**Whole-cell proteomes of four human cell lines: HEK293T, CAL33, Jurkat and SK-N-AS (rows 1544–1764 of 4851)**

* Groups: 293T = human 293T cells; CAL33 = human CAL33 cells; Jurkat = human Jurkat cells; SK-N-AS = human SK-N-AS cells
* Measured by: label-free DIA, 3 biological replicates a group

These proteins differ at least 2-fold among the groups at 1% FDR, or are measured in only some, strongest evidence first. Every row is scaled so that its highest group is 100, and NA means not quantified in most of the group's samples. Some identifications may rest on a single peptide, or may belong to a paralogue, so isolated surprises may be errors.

| gene name | description | 293T | CAL33 | Jurkat | SK-N-AS |
| --- | --- | --- | --- | --- | --- |
| ACAP2 | Arf-GAP with coiled-coil, ANK repeat and PH domain-containing protein 2 | 32 | 100 | 69 | 50 |
| PTGES | Prostaglandin E synthase | 3 | 100 | 54 | 6 |
| CDC123 | Translation initiation factor eIF2 assembly protein | 100 | 33 | 65 | 33 |
| GBP2 | Guanylate-binding protein 2 | NA | 14 | NA | 100 |
| BTN2A1 | Butyrophilin subfamily 2 member A1 | 100 | 19 | 65 | 66 |
| THEM6 | Protein THEM6 | 27 | 80 | 60 | 100 |
| INCENP | Inner centromere protein | 88 | 40 | 100 | 30 |
| PLEKHA7 | Pleckstrin homology domain-containing family A member 7 | 22 | 100 | 83 | 17 |
| EFEMP1 | EGF-containing fibulin-like extracellular matrix protein 1 | NA | 100 | 12 | 16 |
| TLE4 | Transducin-like enhancer protein 4 | 100 | 33 | 37 | 30 |
| ACSL3 | Fatty acid CoA ligase Acsl3 | 47 | 100 | 32 | 60 |
| GIPC3 | PDZ domain-containing protein GIPC3 | 100 | NA | 27 | 13 |
| GIT1 | ARF GTPase-activating protein GIT1 | 38 | 66 | 100 | 30 |
| DDX19A | ATP-dependent RNA helicase DDX19A | 94 | 62 | 34 | 100 |
| CRK | Adapter molecule crk | 76 | 100 | 31 | 84 |
| DGKZ | Diacylglycerol kinase zeta | 24 | 63 | 100 | 45 |
| UBALD1 | UBA-like domain-containing protein 1 | 100 | 33 | 15 | 26 |
| SYNGR1 | Synaptogyrin-1 | 100 | 25 | 38 | 20 |
| NFIB | Nuclear factor 1 B-type | 9 | 100 | 9 | 56 |
| DTNA | Dystrobrevin alpha | 100 | 12 | 7 | 28 |
| BID | BH3-interacting domain death agonist | 28 | 65 | 100 | 43 |
| ASPM | Abnormal spindle-like microcephaly-associated protein | 80 | 20 | 40 | 100 |
| GOLM1 | Golgi membrane protein 1 | 93 | 100 | 19 | 61 |
| USP48 | Ubiquitin carboxyl-terminal hydrolase 48 | 100 | 28 | 81 | 73 |
| PBK | Lymphokine-activated killer T-cell-originated protein kinase | 42 | 33 | 100 | 68 |
| RNF126 | E3 ubiquitin-protein ligase RNF126 | 82 | 100 | 93 | 30 |
| PAGR1 | PAXIP1-associated glutamate-rich protein 1 | 100 | 37 | 38 | 22 |
| ZBTB33 | Transcriptional regulator Kaiso | 100 | 15 | 43 | 23 |
| MGLL | Monoglyceride lipase | 9 | 100 | 16 | 20 |
| ZIC2 | Zinc finger protein ZIC 2 | 100 | 24 | 8 | NA |
| MYH9 | Myosin-9 | 32 | 100 | 71 | 42 |
| PRDX5 | Peroxiredoxin-5, mitochondrial | 29 | 100 | 70 | 75 |
| TTC28 | Tetratricopeptide repeat protein 28 | 100 | 24 | 20 | 94 |
| IFI30 | Gamma-interferon-inducible lysosomal thiol reductase | 100 | 88 | 74 | 9 |
| NGLY1 | Peptide-N(4)-(N-acetyl-beta-glucosaminyl)asparagine amidase | 65 | 30 | 100 | 19 |
| PHF6 | PHD finger protein 6 | 100 | 30 | 86 | 46 |
| PRAME | Melanoma antigen preferentially expressed in tumors | 42 | 13 | 50 | 100 |
| ALG3 | Dol-P-Man:Man(5)GlcNAc(2)-PP-Dol alpha-1,3-mannosyltransferase | 29 | 100 | 68 | 77 |
| PAM | Peptidyl-glycine alpha-amidating monooxygenase | 9 | 10 | 9 | 100 |
| GUK1 | Guanylate kinase | 42 | 30 | 100 | 86 |
| FAM133B | Protein FAM133B | 29 | 24 | 100 | 17 |
| ZFYVE19 | Abscission/NoCut checkpoint regulator | 27 | 95 | 59 | 100 |
| CSRP1 | Cysteine and glycine-rich protein 1 | 5 | 100 | 51 | 54 |
| FKBP9 | Peptidyl-prolyl cis-trans isomerase FKBP9 | 12 | 92 | 19 | 100 |
| CSTB | Cystatin-B | 60 | 100 | 36 | 37 |
| AMMECR1L | AMMECR1-like protein | 76 | 100 | 18 | 56 |
| NAB1 | NGFI-A-binding protein 1 | 25 | 100 | 24 | 50 |
| DHTKD1 | 2-oxoadipate dehydrogenase complex component E1 | 47 | 100 | 26 | 53 |
| CAV2 | Caveolin-2 | 21 | 100 | 19 | 20 |
| LSM14B | Protein LSM14 homolog B | 35 | 100 | 42 | 43 |
| DNPEP | Aspartyl aminopeptidase | 26 | 100 | 60 | 73 |
| STON2 | Stonin-2 | 8 | 100 | 33 | NA |
| IFT46 | Intraflagellar transport protein 46 homolog | 100 | 38 | 21 | 39 |
| MKI67 | Proliferation marker protein Ki-67 | 97 | 81 | 100 | 32 |
| PTPN1 | Tyrosine-protein phosphatase non-receptor type 1 | 34 | 100 | 46 | 40 |
| DLG1 | Disks large homolog 1 | 42 | 100 | 33 | 50 |
| ZCCHC8 | Zinc finger CCHC domain-containing protein 8 | 53 | 33 | 100 | 64 |
| BCL2L1 | Bcl-2-like protein 1 | 16 | 100 | 48 | 35 |
| FOXO3 | Forkhead box protein O3 | 100 | 95 | 32 | 16 |
| LEPROTL1 | Leptin receptor overlapping transcript-like 1 | 18 | 16 | 51 | 100 |
| CDKN2AIP | CDKN2A-interacting protein | 52 | 29 | 100 | 92 |
| ATG4C | Cysteine protease ATG4C | 100 | 19 | 81 | 58 |
| MACF1 | Microtubule-actin cross-linking factor 1, isoforms 1/2/3/5 | 36 | 100 | 44 | 71 |
| CAPN5 | Calpain-5 | 18 | 12 | 28 | 100 |
| C9orf78 | Splicing factor C9orf78 | 34 | 27 | 100 | 37 |
| RNF31 | E3 ubiquitin-protein ligase RNF31 | 28 | 69 | 50 | 100 |
| ANKRD40 | Ankyrin repeat domain-containing protein 40 | 54 | 44 | 20 | 100 |
| FOSL2 | Fos-related antigen 2 | NA | 100 | 15 | 22 |
| PHKA2 | Phosphorylase b kinase regulatory subunit alpha, liver isoform | 60 | 94 | 100 | 20 |
| KDSR | 3-ketodihydrosphingosine reductase | 24 | 54 | 51 | 100 |
| DCUN1D5 | DCN1-like protein 5 | 100 | 69 | 70 | 29 |
| CD47 | Leukocyte surface antigen CD47 | 16 | 45 | 100 | 42 |
| COPS7A | COP9 signalosome complex subunit 7a | 63 | 100 | 29 | 50 |
| SMARCAD1 | SWI/SNF-related matrix-associated actin-dependent regulator of chromatin subfamily A containing DEAD/H box 1 | 70 | 32 | 100 | 56 |
| SCLY | Selenocysteine lyase | 65 | 33 | 40 | 100 |
| OMA1 | Metalloendopeptidase OMA1, mitochondrial | 100 | 39 | 77 | 21 |
| PRKAA1 | 5'-AMP-activated protein kinase catalytic subunit alpha-1 | 32 | 56 | 72 | 100 |
| URGCP | Up-regulator of cell proliferation | 39 | 100 | 29 | 53 |
| POLR3A | DNA-directed RNA polymerase III subunit RPC1 | 100 | 31 | 45 | 56 |
| PRAF2 | PRA1 family protein 2 | 57 | 22 | 95 | 100 |
| PLPP6 | Polyisoprenoid diphosphate/phosphate phosphohydrolase PLPP6 | 62 | 100 | 27 | 26 |
| NPAT | Protein NPAT | 46 | 36 | 100 | 21 |
| CEP250 | Centrosome-associated protein CEP250 | 49 | 51 | 100 | 19 |
| TDRKH | Tudor and KH domain-containing protein | 100 | 8 | 51 | 19 |
| STK10 | Serine/threonine-protein kinase 10 | 37 | 55 | 32 | 100 |
| TMEM14C | Transmembrane protein 14C | 20 | 37 | 20 | 100 |
| IL13RA2 | Interleukin-13 receptor subunit alpha-2 | 7 | 66 | 26 | 100 |
| CANT1 | Soluble calcium-activated nucleotidase 1 | 41 | 28 | 29 | 100 |
| TRIM21 | E3 ubiquitin-protein ligase TRIM21 | 26 | 78 | 76 | 100 |
| NT5C3A | Cytosolic 5'-nucleotidase 3A | 36 | 100 | 26 | 58 |
| PPP6R1 | Serine/threonine-protein phosphatase 6 regulatory subunit 1 | 33 | 42 | 100 | 43 |
| FBRS | Probable fibrosin-1 | 100 | 45 | 31 | 29 |
| TARS3 | Threonine--tRNA ligase 2, cytoplasmic | 100 | 18 | 35 | 55 |
| SPTAN1 | Spectrin alpha chain, non-erythrocytic 1 | 37 | 68 | 97 | 100 |
| SMAD3 | Mothers against decapentaplegic homolog 3 | 45 | 100 | 25 | 98 |
| GLCE | D-glucuronyl C5-epimerase | 57 | 50 | 27 | 100 |
| LRRC1 | Leucine-rich repeat-containing protein 1 | 42 | 100 | 49 | 26 |
| LPGAT1 | Acyl-CoA:lysophosphatidylglycerol acyltransferase 1 | 45 | 100 | 26 | 73 |
| WLS | Protein wntless homolog | 19 | 100 | NA | 42 |
| GSR | Glutathione reductase, mitochondrial | 35 | 100 | 93 | 91 |
| H6PD | GDH/6PGL endoplasmic bifunctional protein | 17 | 79 | 100 | 55 |
| CASP4 | Caspase-4 | 6 | 100 | NA | 31 |
| RNF169 | E3 ubiquitin-protein ligase RNF169 | 50 | 68 | 100 | 18 |
| RAB27A | Ras-related protein Rab-27A | 21 | 60 | 73 | 100 |
| CSNK1G3 | Casein kinase I isoform gamma-3 | 100 | 76 | 9 | 37 |
| DSC2 | Desmocollin-2 | 26 | 62 | 100 | 63 |
| PRKCD | Protein kinase C delta type | 87 | 100 | 44 | 26 |
| SLC25A20 | Mitochondrial carnitine/acylcarnitine carrier protein | 100 | 13 | 66 | 45 |
| MIDEAS | Mitotic deacetylase-associated SANT domain protein | 28 | 100 | 57 | 38 |
| OGFR | Opioid growth factor receptor | 33 | 100 | 42 | 57 |
| HABP4 | Intracellular hyaluronan-binding protein 4 | 88 | 29 | 34 | 100 |
| DRG2 | Developmentally-regulated GTP-binding protein 2 | 100 | 73 | 91 | 29 |
| CASP8 | Caspase-8 | 29 | 61 | 100 | 96 |
| SLC16A3 | Monocarboxylate transporter 4 | NA | 100 | 23 | 35 |
| ITGB5 | Integrin beta-5 | 11 | 68 | 28 | 100 |
| NUMA1 | Nuclear mitotic apparatus protein 1 | 48 | 66 | 100 | 32 |
| MTMR1 | Phosphatidylinositol-3-phosphate phosphatase MTMR1 | 100 | 54 | 63 | 26 |
| RAPH1 | Ras-associated and pleckstrin homology domains-containing protein 1 | 70 | 100 | 7 | 51 |
| DENND6A | Protein DENND6A | 75 | 29 | 100 | 19 |
| HJURP | Holliday junction recognition protein | 53 | 21 | 100 | 22 |
| PKMYT1 | Membrane-associated tyrosine- and threonine-specific cdc2-inhibitory kinase | 45 | 100 | 52 | 21 |
| TCF7 | Transcription factor 7 | NA | 10 | 100 | NA |
| NR2F6 | Nuclear receptor subfamily 2 group F member 6 | 47 | 100 | 19 | 61 |
| MAP1LC3B2/MAP1LC3B | Microtubule-associated protein 1 light chain 3 beta 2 | 100 | 25 | 69 | 63 |
| ERLIN2 | Erlin-2 | 60 | 36 | 25 | 100 |
| USP14 | Ubiquitin carboxyl-terminal hydrolase 14 | 28 | 55 | 100 | 54 |
| TCEAL5/TCEAL6/TCEAL3 | Transcription elongation factor A protein-like 5 | NA | 37 | 17 | 100 |
| P4HB | Protein disulfide-isomerase | 36 | 49 | 34 | 100 |
| RAPGEFL1 | Rap guanine nucleotide exchange factor-like 1 | 12 | 100 | 5 | 16 |
| EGLN1 | Egl nine homolog 1 | 77 | 39 | 32 | 100 |
| PML | Protein PML | 33 | 100 | 80 | 54 |
| SLC35D1 | Nucleotide sugar transporter SLC35D1 | 11 | 100 | 22 | 55 |
| RPTOR | Regulatory-associated protein of mTOR | 45 | 33 | 39 | 100 |
| SEMA4D | Semaphorin-4D | 8 | 21 | 100 | NA |
| TRAF3IP2 | E3 ubiquitin ligase TRAF3IP2 | 7 | 100 | NA | NA |
| OXR1 | Oxidation resistance protein 1 | 45 | 100 | 27 | 77 |
| CMTR2 | Cap-specific mRNA (nucleoside-2'-O-)-methyltransferase 2 | 23 | 61 | 100 | 55 |
| RPP25L | Ribonuclease P protein subunit p25-like protein | 100 | 41 | 66 | 25 |
| ACY1 | Aminoacylase-1 | 27 | 30 | 30 | 100 |
| DOCK9 | Dedicator of cytokinesis protein 9 | 29 | 100 | 30 | 27 |
| NCALD | Neurocalcin-delta | 5 | 50 | NA | 100 |
| XPNPEP3 | Xaa-Pro aminopeptidase 3 | 81 | 100 | 39 | 35 |
| GLUD2 | Glutamate dehydrogenase 2, mitochondrial | 7 | NA | NA | 100 |
| CUL4A | Cullin-4A | 33 | 78 | 100 | 62 |
| SBNO1 | Protein strawberry notch homolog 1 | 72 | 35 | 100 | 89 |
| OIP5 | Protein Mis18-beta | 86 | 40 | 100 | 21 |
| LIMD1 | LIM domain-containing protein 1 | 100 | 44 | 94 | 29 |
| DIAPH3 | Protein diaphanous homolog 3 | 100 | 76 | 10 | 49 |
| RFXAP | Regulatory factor X-associated protein | 43 | 19 | 100 | 28 |
| GMPR | GMP reductase 1 | 4 | 73 | 34 | 100 |
| WRAP53 | Telomerase Cajal body protein 1 | 100 | 46 | 73 | 27 |
| XYLT2 | Xylosyltransferase 2 | 44 | 100 | 22 | 83 |
| SLC4A7 | Sodium bicarbonate cotransporter 3 | 52 | 44 | 100 | 31 |
| GNG12 | Guanine nucleotide-binding protein G(I)/G(S)/G(O) subunit gamma-12 | 29 | 82 | 21 | 100 |
| EIF1B | Eukaryotic translation initiation factor 1b | 100 | 9 | 24 | 20 |
| SHQ1 | Protein SHQ1 homolog | 82 | 21 | 100 | 49 |
| ARHGDIA | Rho GDP-dissociation inhibitor 1 | 41 | 32 | 46 | 100 |
| FOXRED2 | FAD-dependent oxidoreductase domain-containing protein 2 | 100 | 34 | 53 | 10 |
| KLF5 | Krueppel-like factor 5 | 10 | 100 | 27 | 5 |
| GTF3C5 | General transcription factor 3C polypeptide 5 | 100 | 35 | 75 | 72 |
| LANCL2 | LanC-like protein 2 | 41 | 100 | 37 | 93 |
| ANXA11 | Annexin A11 | 37 | 100 | 54 | 39 |
| HES1 | Transcription factor HES-1 | 36 | 100 | 14 | 19 |
| PLEKHO2 | Pleckstrin homology domain-containing family O member 2 | 20 | 28 | 28 | 100 |
| SNTB2 | Beta-2-syntrophin | 59 | 100 | 26 | 33 |
| ILRUN | Protein ILRUN | 43 | 100 | 25 | 50 |
| PDCD5 | Programmed cell death protein 5 | 100 | 34 | 59 | 37 |
| DOP1B | Protein DOP1B | 36 | 61 | 100 | 16 |
| LRRFIP1 | Leucine-rich repeat flightless-interacting protein 1 | 32 | 100 | 73 | 60 |
| CDKN2C | Cyclin-dependent kinase 4 inhibitor C | 34 | 27 | 19 | 100 |
| HSD17B7 | 3-keto-steroid reductase/17-beta-hydroxysteroid dehydrogenase 7 | 34 | 29 | 100 | 33 |
| SUOX | Sulfite oxidase, mitochondrial | 100 | 8 | 5 | 62 |
| HSPA5 | Endoplasmic reticulum chaperone BiP | 39 | 55 | 36 | 100 |
| TNC | Tenascin | 15 | 100 | 10 | 37 |
| FILIP1L | Filamin A-interacting protein 1-like | NA | 100 | NA | 18 |
| DDX3Y | ATP-dependent RNA helicase DDX3Y | NA | 100 | 11 | NA |
| RRP9 | U3 small nucleolar RNA-interacting protein 2 | 66 | 36 | 100 | 31 |
| DERA | Deoxyribose-phosphate aldolase | 33 | 100 | 53 | 85 |
| EFHD2 | EF-hand domain-containing protein D2 | 25 | 100 | 49 | 41 |
| LRPAP1 | Alpha-2-macroglobulin receptor-associated protein | 61 | 57 | 34 | 100 |
| GNG4 | Guanine nucleotide-binding protein G(I)/G(S)/G(O) subunit gamma-4 | 28 | 47 | 25 | 100 |
| PRR36 | Proline-rich protein 36 | 7 | 5 | 100 | NA |
| SLC30A9 | Proton-coupled zinc antiporter SLC30A9, mitochondrial | 41 | 19 | 26 | 100 |
| TPD52L2 | Tumor protein D54 | 31 | 100 | 33 | 84 |
| ATP13A3 | Cation-transporting ATPase | 29 | 90 | 38 | 100 |
| TXNDC17 | Thioredoxin domain-containing protein 17 | 36 | 100 | 42 | 35 |
| DCUN1D1 | DCN1-like protein 1 | 32 | 100 | 52 | 68 |
| TCTN3 | Tectonic-3 | 100 | 22 | 66 | 82 |
| MAX | Protein max | 53 | 30 | 100 | 47 |
| CD2AP | CD2-associated protein | 69 | 100 | 88 | 33 |
| CERS6 | Ceramide synthase 6 | 45 | 81 | 100 | 28 |
| RNASET2 | Ribonuclease T2 | 100 | 50 | 78 | 25 |
| RELB | Transcription factor RelB | 67 | 38 | 5 | 100 |
| PPIL4 | Peptidyl-prolyl cis-trans isomerase-like 4 | 100 | 64 | 79 | 33 |
| PCYOX1 | Prenylcysteine oxidase 1 | 52 | 100 | 29 | 83 |
| SPRY2 | Protein sprouty homolog 2 | 7 | NA | NA | 100 |
| HP1BP3 | Heterochromatin protein 1-binding protein 3 | 28 | 48 | 100 | 59 |
| MSI2 | RNA-binding protein Musashi homolog 2 | 59 | 33 | 100 | 92 |
| MRE11 | Double-strand break repair protein MRE11 | 100 | 80 | 62 | 35 |
| SLK | STE20-like serine/threonine-protein kinase | 75 | 100 | 32 | 52 |
| TOR1A | Torsin-1A | 31 | 41 | 69 | 100 |
| PDCL | Phosducin-like protein | 54 | 100 | 37 | 29 |
| WDR73 | Integrator complex assembly factor WDR73 | 100 | 31 | 66 | 39 |
| FNBP1L | Formin-binding protein 1-like | 29 | 56 | 38 | 100 |
| HS2ST1 | Heparan sulfate 2-O-sulfotransferase 1 | 42 | 30 | 44 | 100 |
| CSRP2 | Cysteine and glycine-rich protein 2 | 100 | 12 | 11 | 44 |
| HADH | Hydroxyacyl-coenzyme A dehydrogenase, mitochondrial | 38 | 31 | 100 | 30 |
| AP3S2 | AP-3 complex subunit sigma-2 | 51 | 80 | 21 | 100 |
| H2BC20P/H2BC19P | Putative histone H2B type 2-C | 66 | 38 | 100 | 36 |
| KIF1A | Kinesin-like protein KIF1A | 100 | 76 | 28 | 44 |
| CLDN4 | Claudin-4 | NA | 100 | NA | 17 |
| GCC2 | GRIP and coiled-coil domain-containing protein 2 | 100 | 34 | 60 | 83 |
| DNM1 | Dynamin-1 | 23 | 29 | 29 | 100 |
| KAT2A | Histone acetyltransferase KAT2A | 100 | 32 | 12 | 34 |
| SCAI | Protein SCAI | 33 | 24 | 100 | 26 |
| DPP3 | Dipeptidyl peptidase 3 | 32 | 68 | 100 | 57 |
| ANKRD10 | Ankyrin repeat domain-containing protein 10 | 34 | 100 | 94 | 30 |
| CDC37L1 | Hsp90 co-chaperone Cdc37-like 1 | 28 | 100 | 47 | 34 |
| MEMO1 | Protein MEMO1 | 41 | 100 | 28 | 70 |
| RAD51AP1 | RAD51-associated protein 1 | 100 | 33 | 57 | 24 |
| WDR76 | WD repeat-containing protein 76 | 31 | 29 | 100 | 25 |